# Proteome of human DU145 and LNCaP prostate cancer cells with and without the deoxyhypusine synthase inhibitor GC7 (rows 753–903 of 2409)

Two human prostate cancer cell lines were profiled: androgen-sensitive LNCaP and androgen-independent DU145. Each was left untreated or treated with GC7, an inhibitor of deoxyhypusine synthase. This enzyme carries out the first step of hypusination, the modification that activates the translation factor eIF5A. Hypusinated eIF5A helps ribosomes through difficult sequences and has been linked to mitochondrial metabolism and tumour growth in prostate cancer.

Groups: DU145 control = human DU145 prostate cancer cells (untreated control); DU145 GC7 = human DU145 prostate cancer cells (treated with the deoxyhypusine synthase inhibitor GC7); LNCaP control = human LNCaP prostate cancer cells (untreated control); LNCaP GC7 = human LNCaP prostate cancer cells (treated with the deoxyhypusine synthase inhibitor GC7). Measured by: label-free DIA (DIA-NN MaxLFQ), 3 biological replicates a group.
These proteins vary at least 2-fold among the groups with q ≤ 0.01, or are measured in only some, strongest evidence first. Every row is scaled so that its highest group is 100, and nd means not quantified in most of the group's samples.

MRPL28 (Large ribosomal subunit protein bL28m): DU145 control = 27, DU145 GC7 = nd, LNCaP control = 100, LNCaP GC7 = 21; PGM1 (Phosphoglucomutase-1): DU145 control = 96, DU145 GC7 = 100, LNCaP control = 38, LNCaP GC7 = 39; TMEM245 (Transmembrane protein 245): DU145 control = 99, DU145 GC7 = 100, LNCaP control = 31, LNCaP GC7 = 31; NDUFC2 (NADH dehydrogenase [ubiquinone] 1 subunit C2): DU145 control = 50, DU145 GC7 = 32, LNCaP control = 100, LNCaP GC7 = 81; AGK (Acylglycerol kinase, mitochondrial): DU145 control = 38, DU145 GC7 = 38, LNCaP control = 99, LNCaP GC7 = 100; RAB5C (Ras-related protein Rab-5C): DU145 control = 39, DU145 GC7 = 33, LNCaP control = 100, LNCaP GC7 = 96; TBC1D1 (TBC1 domain family member 1): DU145 control = 18, DU145 GC7 = nd, LNCaP control = 100, LNCaP GC7 = 98; H1-0 (Histone H1.0): DU145 control = 79, DU145 GC7 = 100, LNCaP control = 24, LNCaP GC7 = 24; MBOAT2 (Membrane-bound glycerophospholipid O-acyltransferase 2): DU145 control = 31, DU145 GC7 = 36, LNCaP control = 95, LNCaP GC7 = 100; ARHGEF26 (Rho guanine nucleotide exchange factor 26): DU145 control = 100, DU145 GC7 = 62, LNCaP control = 25, LNCaP GC7 = 23; NAGK (N-acetyl-D-glucosamine kinase): DU145 control = 99, DU145 GC7 = 100, LNCaP control = 35, LNCaP GC7 = 36; NUDT5 (ADP-sugar pyrophosphatase): DU145 control = 95, DU145 GC7 = 100, LNCaP control = 35, LNCaP GC7 = 34; ARFIP2 (Arfaptin-2): DU145 control = 37, DU145 GC7 = 34, LNCaP control = 100, LNCaP GC7 = 99; SLC25A24 (Mitochondrial adenyl nucleotide antiporter SLC25A24): DU145 control = 91, DU145 GC7 = 100, LNCaP control = 36, LNCaP GC7 = 38; ATAD3B/ATAD3A (ATPase family AAA domain-containing protein 3B): DU145 control = 39, DU145 GC7 = 35, LNCaP control = 100, LNCaP GC7 = 100; IFRD1 (Interferon-related developmental regulator 1): DU145 control = 58, DU145 GC7 = 100, LNCaP control = 17, LNCaP GC7 = 33; PRKAA1 (5'-AMP-activated protein kinase catalytic subunit alpha-1): DU145 control = 94, DU145 GC7 = 100, LNCaP control = 34, LNCaP GC7 = 35; ALDOA (Fructose-bisphosphate aldolase A): DU145 control = 100, DU145 GC7 = 95, LNCaP control = 38, LNCaP GC7 = 37; RPS6KA5 (Ribosomal protein S6 kinase alpha-5): DU145 control = 29, DU145 GC7 = 34, LNCaP control = 90, LNCaP GC7 = 100; ACTN4 (Alpha-actinin-4): DU145 control = 87, DU145 GC7 = 100, LNCaP control = 37, LNCaP GC7 = 37; SLC25A22 (Mitochondrial glutamate carrier 1): DU145 control = 35, DU145 GC7 = 38, LNCaP control = 96, LNCaP GC7 = 100; DUSP23 (Dual specificity protein phosphatase 23): DU145 control = 100, DU145 GC7 = 93, LNCaP control = 34, LNCaP GC7 = 37; ESYT1 (Extended synaptotagmin-1): DU145 control = 89, DU145 GC7 = 100, LNCaP control = 36, LNCaP GC7 = 36; RNH1 (Ribonuclease inhibitor): DU145 control = 95, DU145 GC7 = 100, LNCaP control = 39, LNCaP GC7 = 39.
TBC1D17 (TBC1 domain family member 17): DU145 control = 31, DU145 GC7 = 30, LNCaP control = 100, LNCaP GC7 = 95; PATL1 (Protein PAT1 homolog 1): DU145 control = 100, DU145 GC7 = 95, LNCaP control = 35, LNCaP GC7 = 35; LRATD2 (Protein LRATD2): DU145 control = 27, DU145 GC7 = 32, LNCaP control = 94, LNCaP GC7 = 100; SNX6 (Sorting nexin-6): DU145 control = 90, DU145 GC7 = 100, LNCaP control = 36, LNCaP GC7 = 36; ZGPAT (Zinc finger CCCH-type with G patch domain-containing protein): DU145 control = 100, DU145 GC7 = 88, LNCaP control = 29, LNCaP GC7 = 28; TPM3/TPM1/TPM4 (Tropomyosin alpha-3 chain): DU145 control = 100, DU145 GC7 = 95, LNCaP control = 25, LNCaP GC7 = 31; COX7A2 (Cytochrome c oxidase subunit 7A2, mitochondrial): DU145 control = 46, DU145 GC7 = 33, LNCaP control = 100, LNCaP GC7 = 89; CLN3 (Battenin): DU145 control = 100, DU145 GC7 = 91, LNCaP control = 30, LNCaP GC7 = 29; ALDH4A1 (Delta-1-pyrroline-5-carboxylate dehydrogenase, mitochondrial): DU145 control = 41, DU145 GC7 = 35, LNCaP control = 100, LNCaP GC7 = 97; CDCP1 (CUB domain-containing protein 1): DU145 control = 87, DU145 GC7 = 100, LNCaP control = 35, LNCaP GC7 = 35; VPS39 (Vam6/Vps39-like protein): DU145 control = 30, DU145 GC7 = 30, LNCaP control = 97, LNCaP GC7 = 100; COQ6 (Ubiquinone biosynthesis monooxygenase COQ6, mitochondrial): DU145 control = 15, DU145 GC7 = 23, LNCaP control = 100, LNCaP GC7 = 73; RAB24 (Ras-related protein Rab-24): DU145 control = 23, DU145 GC7 = nd, LNCaP control = 93, LNCaP GC7 = 100; DPH5 (Diphthine methyl ester synthase): DU145 control = 38, DU145 GC7 = 24, LNCaP control = 100, LNCaP GC7 = 93; MTFMT (Methionyl-tRNA formyltransferase, mitochondrial): DU145 control = 13, DU145 GC7 = nd, LNCaP control = 100, LNCaP GC7 = 34; PDK3 ([Pyruvate dehydrogenase (acetyl-transferring)] kinase isozyme 3, mitochondrial): DU145 control = 17, DU145 GC7 = 22, LNCaP control = 98, LNCaP GC7 = 100; RBPMS (RNA-binding protein with multiple splicing): DU145 control = 100, DU145 GC7 = 80, LNCaP control = 11, LNCaP GC7 = 13; CISD3 (CDGSH iron-sulfur domain-containing protein 3, mitochondrial): DU145 control = 24, DU145 GC7 = 26, LNCaP control = 100, LNCaP GC7 = 77; TKFC (Triokinase/FMN cyclase): DU145 control = 37, DU145 GC7 = 38, LNCaP control = 96, LNCaP GC7 = 100; LRRC8D (Volume-regulated anion channel subunit LRRC8D): DU145 control = 21, DU145 GC7 = 16, LNCaP control = 83, LNCaP GC7 = 100; SLC12A9 (Solute carrier family 12 member 9): DU145 control = 28, DU145 GC7 = 31, LNCaP control = 94, LNCaP GC7 = 100; ATPAF1 (ATP synthase mitochondrial F1 complex assembly factor 1): DU145 control = 25, DU145 GC7 = 14, LNCaP control = 100, LNCaP GC7 = 83; ZNG1F/ZNG1A (Zinc-regulated GTPase metalloprotein activator 1F): DU145 control = 29, DU145 GC7 = 32, LNCaP control = 100, LNCaP GC7 = 96; PLSCR3 (Phospholipid scramblase 3): DU145 control = 94, DU145 GC7 = 100, LNCaP control = 24, LNCaP GC7 = 30.
MRPL32 (Large ribosomal subunit protein bL32m): DU145 control = 49, DU145 GC7 = 20, LNCaP control = 100, LNCaP GC7 = 39; OTUD4 (OTU domain-containing protein 4): DU145 control = 85, DU145 GC7 = 100, LNCaP control = 32, LNCaP GC7 = 27; PTPN1 (Tyrosine-protein phosphatase non-receptor type 1): DU145 control = 91, DU145 GC7 = 100, LNCaP control = 37, LNCaP GC7 = 37; ATAD3A (ATPase family AAA domain-containing protein 3A): DU145 control = 39, DU145 GC7 = 34, LNCaP control = 100, LNCaP GC7 = 99; SLC30A5 (Proton-coupled zinc antiporter SLC30A5): DU145 control = 22, DU145 GC7 = 34, LNCaP control = 85, LNCaP GC7 = 100; UHRF1 (E3 ubiquitin-protein ligase UHRF1): DU145 control = 100, DU145 GC7 = 67, LNCaP control = 36, LNCaP GC7 = 28; TRMT10C (tRNA methyltransferase 10 homolog C): DU145 control = 75, DU145 GC7 = 24, LNCaP control = 100, LNCaP GC7 = 77; AGTRAP (Type-1 angiotensin II receptor-associated protein): DU145 control = 32, DU145 GC7 = 30, LNCaP control = 93, LNCaP GC7 = 100; NDUFS4 (NADH dehydrogenase [ubiquinone] iron-sulfur protein 4, mitochondrial): DU145 control = 40, DU145 GC7 = 26, LNCaP control = 100, LNCaP GC7 = 69; MPDZ (Multiple PDZ domain protein): DU145 control = 87, DU145 GC7 = 100, LNCaP control = 33, LNCaP GC7 = 21; AGAP3 (Arf-GAP with GTPase, ANK repeat and PH domain-containing protein 3): DU145 control = 39, DU145 GC7 = 27, LNCaP control = 100, LNCaP GC7 = 90; ACO1 (Cytoplasmic aconitate hydratase): DU145 control = 100, DU145 GC7 = 91, LNCaP control = 36, LNCaP GC7 = 34; COG1 (Conserved oligomeric Golgi complex subunit 1): DU145 control = 30, DU145 GC7 = 31, LNCaP control = 94, LNCaP GC7 = 100; CORO7 (Coronin-7): DU145 control = 30, DU145 GC7 = 30, LNCaP control = 97, LNCaP GC7 = 100; IFIT5 (Interferon-induced protein with tetratricopeptide repeats 5): DU145 control = 100, DU145 GC7 = 88, LNCaP control = 22, LNCaP GC7 = 31; OXCT1 (Succinyl-CoA:3-ketoacid coenzyme A transferase 1, mitochondrial): DU145 control = 47, DU145 GC7 = 35, LNCaP control = 100, LNCaP GC7 = 90; KDM6A (Lysine-specific demethylase 6A): DU145 control = 28, DU145 GC7 = 25, LNCaP control = 100, LNCaP GC7 = 94; GFER (FAD-linked sulfhydryl oxidase ALR): DU145 control = 35, DU145 GC7 = 25, LNCaP control = 80, LNCaP GC7 = 100; ABCD3 (ATP-binding cassette sub-family D member 3): DU145 control = 39, DU145 GC7 = 43, LNCaP control = 92, LNCaP GC7 = 100; OGFOD1 (Prolyl 3-hydroxylase OGFOD1): DU145 control = 100, DU145 GC7 = 98, LNCaP control = 33, LNCaP GC7 = 37; CHURC1 (Protein Churchill): DU145 control = 100, DU145 GC7 = 69, LNCaP control = 15, LNCaP GC7 = nd; SREBF1 (Sterol regulatory element-binding protein 1): DU145 control = 11, DU145 GC7 = 12, LNCaP control = 100, LNCaP GC7 = 69; LPCAT4 (Lysophospholipid acyltransferase LPCAT4): DU145 control = 99, DU145 GC7 = 100, LNCaP control = 17, LNCaP GC7 = nd; ADH5 (Alcohol dehydrogenase class-3): DU145 control = 89, DU145 GC7 = 100, LNCaP control = 38, LNCaP GC7 = 40.
DHCR24 (Delta(24)-sterol reductase): DU145 control = 42, DU145 GC7 = 40, LNCaP control = 96, LNCaP GC7 = 100; PPID (Peptidyl-prolyl cis-trans isomerase D): DU145 control = 36, DU145 GC7 = 39, LNCaP control = 98, LNCaP GC7 = 100; SLC20A1 (Sodium-dependent phosphate transporter 1): DU145 control = 100, DU145 GC7 = 67, LNCaP control = 14, LNCaP GC7 = nd; COX6B1 (Cytochrome c oxidase subunit 6B1): DU145 control = 43, DU145 GC7 = 27, LNCaP control = 100, LNCaP GC7 = 100; GNPAT (Dihydroxyacetone phosphate acyltransferase): DU145 control = 96, DU145 GC7 = 100, LNCaP control = 31, LNCaP GC7 = 31; TNPO2 (Transportin-2): DU145 control = 31, DU145 GC7 = 41, LNCaP control = 100, LNCaP GC7 = 97; ARFGAP3 (ADP-ribosylation factor GTPase-activating protein 3): DU145 control = 37, DU145 GC7 = 35, LNCaP control = 97, LNCaP GC7 = 100; PITPNA (Phosphatidylinositol transfer protein alpha isoform): DU145 control = 33, DU145 GC7 = 39, LNCaP control = 99, LNCaP GC7 = 100; DDRGK1 (DDRGK domain-containing protein 1): DU145 control = 39, DU145 GC7 = 41, LNCaP control = 95, LNCaP GC7 = 100; MRPS23 (Small ribosomal subunit protein mS23): DU145 control = 83, DU145 GC7 = 16, LNCaP control = 100, LNCaP GC7 = 41; TBRG4 (FAST kinase domain-containing protein 4): DU145 control = 100, DU145 GC7 = 19, LNCaP control = 83, LNCaP GC7 = 41; DIPK2A (Divergent protein kinase domain 2A): DU145 control = 100, DU145 GC7 = 83, LNCaP control = 26, LNCaP GC7 = 32; CWC27 (Spliceosome-associated protein CWC27 homolog): DU145 control = 93, DU145 GC7 = 100, LNCaP control = 31, LNCaP GC7 = 31; DNAJC19 (Mitochondrial import inner membrane translocase subunit TIM14): DU145 control = 35, DU145 GC7 = 36, LNCaP control = 97, LNCaP GC7 = 100; TWF2 (Twinfilin-2): DU145 control = 92, DU145 GC7 = 100, LNCaP control = 34, LNCaP GC7 = 36; SLC38A2 (Sodium-coupled neutral amino acid symporter 2): DU145 control = 45, DU145 GC7 = 100, LNCaP control = 29, LNCaP GC7 = 28; LARP1 (La-related protein 1): DU145 control = 36, DU145 GC7 = 37, LNCaP control = 97, LNCaP GC7 = 100; TP53BP1 (TP53-binding protein 1): DU145 control = 85, DU145 GC7 = 100, LNCaP control = 33, LNCaP GC7 = 34; ECSIT (Evolutionarily conserved signaling intermediate in Toll pathway, mitochondrial): DU145 control = 84, DU145 GC7 = 24, LNCaP control = 100, LNCaP GC7 = 63; CD81 (CD81 antigen): DU145 control = 36, DU145 GC7 = 29, LNCaP control = 100, LNCaP GC7 = 83; PON2 (Serum paraoxonase/arylesterase 2): DU145 control = 84, DU145 GC7 = 100, LNCaP control = 35, LNCaP GC7 = 36; SLC39A11 (Zinc transporter ZIP11): DU145 control = 76, DU145 GC7 = 100, LNCaP control = 26, LNCaP GC7 = 24; SLC46A1 (Proton-coupled folate transporter): DU145 control = 20, DU145 GC7 = 28, LNCaP control = 100, LNCaP GC7 = 88; ALG10/ALG10B (Dol-P-Glc:Glc(2)Man(9)GlcNAc(2)-PP-Dol alpha-1,2-glucosyltransferase): DU145 control = 28, DU145 GC7 = 37, LNCaP control = 100, LNCaP GC7 = 99.
SLC12A7 (Solute carrier family 12 member 7): DU145 control = 30, DU145 GC7 = 33, LNCaP control = 100, LNCaP GC7 = 99; PCYOX1L (Prenylcysteine oxidase 1-like): DU145 control = 32, DU145 GC7 = 36, LNCaP control = 96, LNCaP GC7 = 100; GUK1 (Guanylate kinase): DU145 control = 31, DU145 GC7 = 32, LNCaP control = 94, LNCaP GC7 = 100; OCIAD2 (OCIA domain-containing protein 2): DU145 control = 96, DU145 GC7 = 100, LNCaP control = 35, LNCaP GC7 = 33; SNX27 (Sorting nexin-27): DU145 control = 100, DU145 GC7 = 98, LNCaP control = 37, LNCaP GC7 = 37; MTFR1L (Mitochondrial fission regulator 1-like): DU145 control = 23, DU145 GC7 = 22, LNCaP control = 87, LNCaP GC7 = 100; CHMP2A (Charged multivesicular body protein 2a): DU145 control = 38, DU145 GC7 = 40, LNCaP control = 100, LNCaP GC7 = 100; PDE12 (2',5'-phosphodiesterase 12): DU145 control = 43, DU145 GC7 = 38, LNCaP control = 100, LNCaP GC7 = 89; SHMT2 (Serine hydroxymethyltransferase, mitochondrial): DU145 control = 41, DU145 GC7 = 42, LNCaP control = 100, LNCaP GC7 = 98; PVR (Poliovirus receptor): DU145 control = 84, DU145 GC7 = 100, LNCaP control = 32, LNCaP GC7 = 34; PHLDB1 (Pleckstrin homology-like domain family B member 1): DU145 control = 98, DU145 GC7 = 100, LNCaP control = 18, LNCaP GC7 = 20; COMT (Catechol O-methyltransferase): DU145 control = 33, DU145 GC7 = 39, LNCaP control = 100, LNCaP GC7 = 100; PIGX (GPI alpha-1,4-mannosyltransferase I, stabilizing subunit): DU145 control = 19, DU145 GC7 = 29, LNCaP control = 98, LNCaP GC7 = 100; KIF13A (Kinesin-like protein KIF13A): DU145 control = 94, DU145 GC7 = 100, LNCaP control = 24, LNCaP GC7 = 21; FASTKD5 (FAST kinase domain-containing protein 5, mitochondrial): DU145 control = 44, DU145 GC7 = 17, LNCaP control = 100, LNCaP GC7 = 51; JUP (Junction plakoglobin): DU145 control = 33, DU145 GC7 = 29, LNCaP control = 100, LNCaP GC7 = 91; ARF6 (ADP-ribosylation factor 6): DU145 control = 100, DU145 GC7 = 100, LNCaP control = 40, LNCaP GC7 = 42; OPLAH (5-oxoprolinase): DU145 control = 33, DU145 GC7 = 45, LNCaP control = 99, LNCaP GC7 = 100; SHC1 (SHC-transforming protein 1): DU145 control = 97, DU145 GC7 = 100, LNCaP control = 41, LNCaP GC7 = 38; NDUFA6 (NADH dehydrogenase [ubiquinone] 1 alpha subcomplex subunit 6): DU145 control = 40, DU145 GC7 = 21, LNCaP control = 100, LNCaP GC7 = 67; PPIF (Peptidyl-prolyl cis-trans isomerase F, mitochondrial): DU145 control = 46, DU145 GC7 = 35, LNCaP control = 100, LNCaP GC7 = 90; CHUK (Inhibitor of nuclear factor kappa-B kinase subunit alpha): DU145 control = 99, DU145 GC7 = 100, LNCaP control = 37, LNCaP GC7 = 40; NOP9 (Nucleolar protein 9): DU145 control = 36, DU145 GC7 = 38, LNCaP control = 97, LNCaP GC7 = 100; MPI (Mannose-6-phosphate isomerase): DU145 control = 39, DU145 GC7 = 40, LNCaP control = 100, LNCaP GC7 = 98.
KRT8 (Keratin, type II cytoskeletal 8): DU145 control = 95, DU145 GC7 = 100, LNCaP control = 42, LNCaP GC7 = 42; NQO2 (Ribosyldihydronicotinamide dehydrogenase [quinone]): DU145 control = 86, DU145 GC7 = 100, LNCaP control = 34, LNCaP GC7 = 34; GM2A (Ganglioside GM2 activator): DU145 control = 35, DU145 GC7 = 31, LNCaP control = 99, LNCaP GC7 = 100; HSPE1 (10 kDa heat shock protein, mitochondrial): DU145 control = 36, DU145 GC7 = 31, LNCaP control = 88, LNCaP GC7 = 100; FHIP2A (FHF complex subunit HOOK interacting protein 2A): DU145 control = 36, DU145 GC7 = 37, LNCaP control = 100, LNCaP GC7 = 97; SEPTIN8 (Septin-8): DU145 control = 99, DU145 GC7 = 100, LNCaP control = 32, LNCaP GC7 = 29; ACTG2 (Actin, gamma-enteric smooth muscle): DU145 control = 100, DU145 GC7 = 99, LNCaP control = 38, LNCaP GC7 = 40; DGKQ (Diacylglycerol kinase theta): DU145 control = nd, DU145 GC7 = 25, LNCaP control = 96, LNCaP GC7 = 100; AKR1C3 (Aldo-keto reductase family 1 member C3): DU145 control = 100, DU145 GC7 = 91, LNCaP control = 20, LNCaP GC7 = 32; MTPAP (Poly(A) RNA polymerase, mitochondrial): DU145 control = 59, DU145 GC7 = 32, LNCaP control = 100, LNCaP GC7 = 80; IGF1R (Insulin-like growth factor 1 receptor): DU145 control = 96, DU145 GC7 = 100, LNCaP control = 39, LNCaP GC7 = 26; BLVRB (Flavin reductase (NADPH)): DU145 control = 35, DU145 GC7 = 42, LNCaP control = 89, LNCaP GC7 = 100; ZC3HAV1L (Zinc finger CCCH-type antiviral protein 1-like): DU145 control = 99, DU145 GC7 = 100, LNCaP control = 28, LNCaP GC7 = 30; NPC2 (NPC intracellular cholesterol transporter 2): DU145 control = 100, DU145 GC7 = 89, LNCaP control = 29, LNCaP GC7 = 31; PODXL (Podocalyxin): DU145 control = 28, DU145 GC7 = 38, LNCaP control = 100, LNCaP GC7 = 93; ITCH (E3 ubiquitin-protein ligase Itchy homolog): DU145 control = 98, DU145 GC7 = 100, LNCaP control = 36, LNCaP GC7 = 34; TANC1 (Protein TANC1): DU145 control = 32, DU145 GC7 = 34, LNCaP control = 100, LNCaP GC7 = 88; HMOX2 (Heme oxygenase 2): DU145 control = 92, DU145 GC7 = 100, LNCaP control = 35, LNCaP GC7 = 35; ACOX3 (Peroxisomal acyl-coenzyme A oxidase 3): DU145 control = 35, DU145 GC7 = 36, LNCaP control = 92, LNCaP GC7 = 100; CSDE1 (Cold shock domain-containing protein E1): DU145 control = 48, DU145 GC7 = 36, LNCaP control = 100, LNCaP GC7 = 90; PRKAG1 (5'-AMP-activated protein kinase subunit gamma-1): DU145 control = 82, DU145 GC7 = 100, LNCaP control = 31, LNCaP GC7 = 32; TSFM (Elongation factor Ts, mitochondrial): DU145 control = 55, DU145 GC7 = 14, LNCaP control = 100, LNCaP GC7 = 74; LAMB2 (Laminin subunit beta-2): DU145 control = 31, DU145 GC7 = 30, LNCaP control = 94, LNCaP GC7 = 100; DGAT1 (Diacylglycerol O-acyltransferase 1): DU145 control = 25, DU145 GC7 = 32, LNCaP control = 79, LNCaP GC7 = 100.
REL (Proto-oncogene c-Rel): DU145 control = 100, DU145 GC7 = 90, LNCaP control = 23, LNCaP GC7 = 23; PFAS (Phosphoribosylformylglycinamidine synthase): DU145 control = 94, DU145 GC7 = 100, LNCaP control = 37, LNCaP GC7 = 38; TIMM21 (Mitochondrial import inner membrane translocase subunit Tim21): DU145 control = 36, DU145 GC7 = 31, LNCaP control = 100, LNCaP GC7 = 95; ABCB8 (Mitochondrial potassium channel ATP-binding subunit): DU145 control = 27, DU145 GC7 = 28, LNCaP control = 96, LNCaP GC7 = 100; MT1G (Metallothionein-1G): DU145 control = 100, DU145 GC7 = 67, LNCaP control = 23, LNCaP GC7 = 15; PAICS (Bifunctional phosphoribosylaminoimidazole carboxylase/phosphoribosylaminoimidazole succinocarboxamide synthetase): DU145 control = 44, DU145 GC7 = 43, LNCaP control = 99, LNCaP GC7 = 100; TOM1L1 (TOM1-like protein 1): DU145 control = 36, DU145 GC7 = 37, LNCaP control = 88, LNCaP GC7 = 100.